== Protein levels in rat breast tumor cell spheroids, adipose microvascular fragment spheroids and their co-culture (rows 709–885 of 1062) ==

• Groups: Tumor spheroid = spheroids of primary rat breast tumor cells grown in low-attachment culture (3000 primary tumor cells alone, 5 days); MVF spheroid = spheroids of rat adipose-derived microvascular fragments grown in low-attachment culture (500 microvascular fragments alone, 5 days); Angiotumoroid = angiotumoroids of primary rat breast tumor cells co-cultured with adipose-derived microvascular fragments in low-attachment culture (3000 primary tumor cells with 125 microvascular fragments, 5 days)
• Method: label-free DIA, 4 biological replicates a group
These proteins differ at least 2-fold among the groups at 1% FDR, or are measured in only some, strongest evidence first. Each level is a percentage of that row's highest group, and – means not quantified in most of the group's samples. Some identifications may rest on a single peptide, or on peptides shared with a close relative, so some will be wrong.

gene,protein id,protein,Tumor spheroid,MVF spheroid,Angiotumoroid
Copz2,D4ADP9,Coatomer subunit zeta,100,55,41
L2hgdh,D3ZVS2,L-2-hydroxyglutarate dehydrogenase,100,41,69
Armcx3,Q5XID7,Armadillo repeat-containing X-linked protein 3,53,45,100
Rnaset2,A0A0G2K9L0,Ribonuclease T2,49,100,46
Ppfibp1,A0A8I6ANB2,PPFIA binding protein 1,100,70,38
Eif2s3,P81795,"Eukaryotic translation initiation factor 2 subunit 3, X-linked",100,49,88
Prkaa1,P54645,5'-AMP-activated protein kinase catalytic subunit alpha-1,100,50,57
Galnt2,A0A8I6AU26,Polypeptide N-acetylgalactosaminyltransferase,74,100,47
Selenot,Q1H5H1,Thioredoxin reductase-like selenoprotein T,40,80,100
Anxa5,P14668,Annexin A5,42,100,73
Ppp1r12a,Q10728,Protein phosphatase 1 regulatory subunit 12A,100,48,58
Hnrnpul1,D4A962,Heterogeneous nuclear ribonucleoprotein U-like 1,43,100,66
Csnk2a2,F7FH41,Casein kinase 2 alpha 2,100,47,79
Casp1,P43527,Caspase-1,56,100,38
Ehd2,Q4V8H8,EH domain-containing protein 2,49,100,47
Pnpla6,M0R715,Patatin-like phospholipase domain containing 6,38,60,100
ENSRNOG00000064540,A0A8I5ZLH6,Histone H2B,36,65,100
Rab5a,M0RC99,Ras-related protein Rab-5A,50,82,100
Dab2,O88797,Disabled homolog 2,97,100,35
Agl,D4AEH9,Glycogen debranching enzyme,100,–,41
Uap1,D3ZF39,UDP-N-acetylglucosamine pyrophosphorylase 1,41,100,64
Spp1,P08721,Osteopontin,100,29,29
Chst12,Q498S0,Carbohydrate sulfotransferase,82,100,44
Eml1,Q4V8C3,Echinoderm microtubule-associated protein-like 1,100,44,48
Dpy19l1,D4AD75,Protein C-mannosyl-transferase DPY19L1,44,100,62
Grn,P23785,Progranulin,100,43,57
Mme,P07861,Neprilysin,49,100,43
Napsa,F7FL28,Napsin A aspartic peptidase,–,100,44
Psmg3,D3ZIU2,Proteasome assembly chaperone 3,100,41,62
Lmna,P48679,Prelamin-A/C,100,30,55
Eif2s2,Q6P685,Eukaryotic translation initiation factor 2 subunit beta,100,48,87
Sgpp1,Q99P55,Sphingosine-1-phosphate phosphatase 1,100,44,52
Pip4p1,Q5PPM8,"Type 1 phosphatidylinositol 4,5-bisphosphate 4-phosphatase",47,90,100
Smpd1,F7ETC0,Sphingomyelin phosphodiesterase,38,88,100
Flnb,A0A0G2JXT8,Filamin B,45,72,100
Klhdc4,D3ZU48,Kelch domain containing 4,100,37,65
Parp14,F1LZ05,Poly [ADP-ribose] polymerase,100,46,32
Cyb5b,P04166,Cytochrome b5 type B,40,70,100
Mthfd1l,B2GUZ3,formate--tetrahydrofolate ligase,100,48,66
Acat1,P17764,"Acetyl-CoA acetyltransferase, mitochondrial",98,45,100
Cox5a,P11240,"Cytochrome c oxidase subunit 5A, mitochondrial",79,100,45
Lnpep,P97629,Leucyl-cystinyl aminopeptidase,46,100,82
Armc6,B2RYL4,Armadillo repeat containing 6,100,36,65
Wdr91,B2RYI0,WD repeat-containing protein 91,100,57,48
Parp10,A0A8I6AH37,Poly [ADP-ribose] polymerase,100,52,32
Mthfd2,D4A1Y5,methenyltetrahydrofolate cyclohydrolase,100,42,83
Tmem33,Q9Z142,Transmembrane protein 33,68,49,100
Fstl1,Q62632,Follistatin-related protein 1,100,40,32
Apaf1,Q9EPV5,Apoptotic protease-activating factor 1,47,34,100
Epha2,D3ZBN3,receptor protein-tyrosine kinase,–,40,100
Lrpap1,Q99068,Alpha-2-macroglobulin receptor-associated protein,100,70,45
Zfp36l1,P17431,mRNA decay activator protein ZFP36L1,36,100,41
Vwa5a,Q75WE7,von Willebrand factor A domain-containing protein 5A,87,100,38
Cnrip1,Q5M7A7,CB1 cannabinoid receptor-interacting protein 1,36,100,53
Dynlt1,Q9Z336,Dynein light chain Tctex-type 1,49,85,100
Eci2,Q5XIC0,Enoyl-CoA delta isomerase 2,59,46,100
Parva,Q9HB97,Alpha-parvin,65,100,46
Man2c1,P21139,Alpha-mannosidase 2C1,44,100,62
Acss2,A0A8I6GJ11,propionate--CoA ligase,100,44,63
Tacc1,A0A0G2K9K2,"Transforming, acidic coiled-coil containing protein 1",83,100,31
Ndufs7,F7ELE5,"NADH dehydrogenase [ubiquinone] iron-sulfur protein 7, mitochondrial",100,65,34
Vps13c,A0A8I5ZMR7,Vacuolar protein sorting 13 homolog C,63,100,45
Pcca,P14882,"Propionyl-CoA carboxylase alpha chain, mitochondrial",48,100,60
Got2,P00507,"Aspartate aminotransferase, mitochondrial",96,46,100
Mtarc2,O88994,Mitochondrial amidoxime reducing component 2,100,62,46
Yes1,F1LM93,Tyrosine-protein kinase Yes,–,100,44
Gne,O35826,Bifunctional UDP-N-acetylglucosamine 2-epimerase/N-acetylmannosamine kinase,100,34,–
Psmg2,D3ZAQ4,Proteasome assembly chaperone 2,100,45,62
Mov10,D3ZUC2,RNA helicase,47,100,90
H6pd,A0A8I6ANS1,Hexose-6-phosphate dehydrogenase (glucose 1-dehydrogenase),44,100,41
Sec61a2,A0A8I6AA70,SEC61 translocon subunit alpha 2,44,60,100
Uqcc2,B5DFN3,Ubiquinol-cytochrome-c reductase complex assembly factor 2,100,46,81
Marcksl1,Q9EPH2,MARCKS-related protein,47,100,43
Naprt,Q6XQN1,Nicotinate phosphoribosyltransferase,100,63,32
Hspa9,P48721,"Stress-70 protein, mitochondrial",49,46,100
Rai14,Q5U312,Ankycorbin,100,–,43
Sh3bgrl2,A0A0G2K8I0,SH3 domain-binding glutamic acid-rich-like protein,39,100,76
Dcakd,Q6AY55,Dephospho-CoA kinase domain-containing protein,100,47,61
Mvp,Q62667,Major vault protein,49,100,40
Dnajc2,Q7TQ20,DnaJ homolog subfamily C member 2,100,35,57
Aimp1,A0A8I6A263,Aminoacyl tRNA synthetase complex-interacting multifunctional protein 1,100,47,78
Fndc3a,A0A8I5ZVT2,Fibronectin type III domain containing 3a,100,42,42
Hspa5,P06761,Endoplasmic reticulum chaperone BiP,44,55,100
Hnrnpf,Q794E4,Heterogeneous nuclear ribonucleoprotein F,47,100,64
Ssr1,Q7TPJ0,Translocon-associated protein subunit alpha,49,79,100
Nek9,A0A8I6AQL7,NIMA-related kinase 9,100,42,52
Colgalt1,B1H282,Collagen beta(1-O)galactosyltransferase 1,100,53,44
Sympk,A0A0G2K1E5,Symplekin,42,100,60
Fxn,D3ZYW7,"Frataxin, mitochondrial",65,49,100
Cyfip1,D4A8H8,Cytoplasmic FMR1-interacting protein,50,100,89
Tubb2a,P85108,Tubulin beta-2A chain,100,48,75
Nid2,B5DFC9,Nidogen-2,100,39,–
Eif2b2,Q62818,Translation initiation factor eIF2B subunit beta,100,46,61
Timm8b,P62078,Mitochondrial import inner membrane translocase subunit Tim8 B,54,42,100
Spart,E9PT90,Spartin,100,62,34
St6galnac4,A0A8I6AHG2,"ST6 N-acetylgalactosaminide alpha-2,6-sialyltransferase 4",100,32,69
Nudt3,Q566C7,Diphosphoinositol polyphosphate phosphohydrolase 1,100,62,46
RGD1311744,D4A1U8,Similar to RIKEN cDNA 5830475I06,83,100,38
Ptpn11,P41499,Tyrosine-protein phosphatase non-receptor type 11,48,100,72
Ugt1a1,Q64550,UDP-glucuronosyltransferase 1A1,40,100,41
Ranbp1,A0A8I5ZTU5,RAN binding protein 1,100,46,89
Prps2,P09330,Ribose-phosphate pyrophosphokinase 2,100,47,61
Specc1,A0A0G2K5D7,Sperm antigen with calponin homology and coiled-coil domains 1,100,59,33
Sec14l2,Q99MS0,SEC14-like protein 2,71,42,100
Irf3,F7EXX5,Interferon regulatory factor 3,55,100,48
Prkag1,P80385,5'-AMP-activated protein kinase subunit gamma-1,100,46,51
Mboat7,G3V7N6,Membrane bound O-acyltransferase domain containing 7-like 1,49,87,100
Cdv3,Q5XIM5,Protein CDV3 homolog,100,46,67
Polr1c,Q5RJK9,DNA-directed RNA polymerases I and III subunit RPAC1,46,100,59
Pml,A0A8I6AC37,PML nuclear body scaffold,100,88,40
Abracl,D3ZSL2,Costars family protein ABRACL,100,47,60
Ripk3,Q9Z2P5,Receptor-interacting serine/threonine-protein kinase 3,100,43,41
Slc35b1,Q6V7K3,Solute carrier family 35 member B1,46,52,100
Dut,P70583,Deoxyuridine 5'-triphosphate nucleotidohydrolase,100,50,37
Aimp2,Q32PX2,Aminoacyl tRNA synthase complex-interacting multifunctional protein 2,100,49,84
Tspan14,D4A0Z1,Tetraspanin,–,100,38
Pfn2,Q9EPC6,Profilin-2,60,42,100
Alg1,D4A5S6,"ALG1, chitobiosyldiphosphodolichol beta-mannosyltransferase",86,45,100
Ahnak,A0A0G2JUA5,AHNAK nucleoprotein,100,44,63
Alox15,Q02759,Polyunsaturated fatty acid lipoxygenase ALOX15,100,37,50
Pcdhga5,I6LBX3,"Protocadherin gamma subfamily A, 1",100,59,37
Osbpl8,A0A0G2JXN8,Oxysterol-binding protein,100,48,50
Rela,A0A8I6A5H5,"RELA proto-oncogene, NF-kB subunit",79,100,46
Cma1,P50339,Chymase,–,100,40
Arl10,A0A8I6AS90,ADP-ribosylation factor like GTPase 10,–,37,100
F13a1,O08619,Coagulation factor XIII A chain,37,100,53
Tmem11,B0BN86,"Transmembrane protein 11, mitochondrial",41,91,100
Mgll,Q8R431,Monoglyceride lipase,–,100,44
Agk,D3Z9L0,"Acylglycerol kinase, mitochondrial",49,100,88
Plekha5,E9PTG5,Pleckstrin homology domain containing A5,45,100,45
Ckap5,A0A8I6ALB1,Cytoskeleton associated protein 5,100,46,50
Epn1,O88339,Epsin-1,99,100,45
Gng5,P63219,Guanine nucleotide-binding protein G(I)/G(S)/G(O) subunit gamma-5,100,–,46
Pitpnc1,A0A8I6A182,"Phosphatidylinositol transfer protein, cytoplasmic 1",100,74,47
Cdk4,P35426,Cyclin-dependent kinase 4,100,43,40
D2hgdh,P84850,"D-2-hydroxyglutarate dehydrogenase, mitochondrial",42,100,50
Comtd1,D3ZM21,Catechol-O-methyltransferase domain containing 1,42,100,77
Lrrc40,G3V7I7,Leucine rich repeat containing 40,100,38,42
Glipr2,A0A8I5ZJ62,GLI pathogenesis-related 2,53,50,100
Samm50,Q6AXV4,Sorting and assembly machinery component 50 homolog,46,87,100
Cpt1a,P32198,"Carnitine O-palmitoyltransferase 1, liver isoform",35,76,100
Efhd2,Q4FZY0,EF-hand domain-containing protein D2,49,71,100
Hibadh,P29266,"3-hydroxyisobutyrate dehydrogenase, mitochondrial",48,77,100
Aldh1a2,Q63639,Retinal dehydrogenase 2,–,100,34
Pex14,Q642G4,Peroxisomal membrane protein PEX14,48,61,100
Bysl,Q80WL2,Bystin,92,100,42
Ikbip,Q5EAJ6,Inhibitor of nuclear factor kappa-B kinase-interacting protein,73,47,100
Eif4g3,A0A8I6AMY8,"Eukaryotic translation initiation factor 4 gamma, 3",50,100,59
Sdhc,Q641Z9,"Succinate dehydrogenase cytochrome b560 subunit, mitochondrial",100,40,–
Stk38l,A4GW50,Serine/threonine kinase 38 like,100,67,44
Faf2,Q5BK32,FAS-associated factor 2,47,69,100
Kif3b,D3ZI07,Kinesin-like protein,100,37,55
Minpp1,O35217,Multiple inositol polyphosphate phosphatase 1,100,43,53
Ppt1,P45479,Palmitoyl-protein thioesterase 1,42,100,45
Sf3a1,D3ZQM0,"Splicing factor 3a, subunit 1",43,100,58
Ndufs1,Q66HF1,"NADH-ubiquinone oxidoreductase 75 kDa subunit, mitochondrial",100,49,–
Ugt1a6,P08430,UDP-glucuronosyltransferase 1A6,57,100,50
Vps37c,B5DFF4,VPS37C subunit of ESCRT-I,37,100,62
Fhl2,O35115,Four and a half LIM domains protein 2,100,85,48
Smim20,C0HLM6,Small integral membrane protein 20,100,43,42
Cmc4,A0A0G2K2W2,Uncharacterized protein,43,41,100
Gaa,Q6P7A9,Lysosomal alpha-glucosidase,46,100,43
Ndrg3,Q6AYR2,Protein NDRG3,100,41,45
C2h1orf52,A0A8I6AL75,Similar to RIKEN cDNA 2410004B18,100,46,51
Dusp3,A0A8I6AF61,Dual specificity protein phosphatase,46,100,62
Fnbp1,Q8R511,Formin-binding protein 1,96,100,46
Endod1,D3ZIP8,Endonuclease domain containing 1,60,100,43
Mydgf,A0A8I5ZTQ0,Myeloid-derived growth factor,100,92,47
Mnda,Q5U2R8,Interferon activated gene 204,100,50,42
Plxnb2,A0A0G2K2Y9,Plexin B2,56,100,50
Arhgdib,Q5M860,Rho GDP dissociation inhibitor beta,–,100,43
Arfrp1,Q63055,ADP-ribosylation factor-related protein 1,100,41,55
Igtp,A0A8I5ZSB0,Interferon gamma induced GTPase,100,43,41
Rab5if,Q5FVK9,RAB5 interacting factor,50,47,100
Celf2,Q792H5,CUGBP Elav-like family member 2,–,100,49
Ankmy2,A0A0G2K8N6,Ankyrin repeat and MYND domain containing 2,100,51,50
Asl,P20673,Argininosuccinate lyase,40,85,100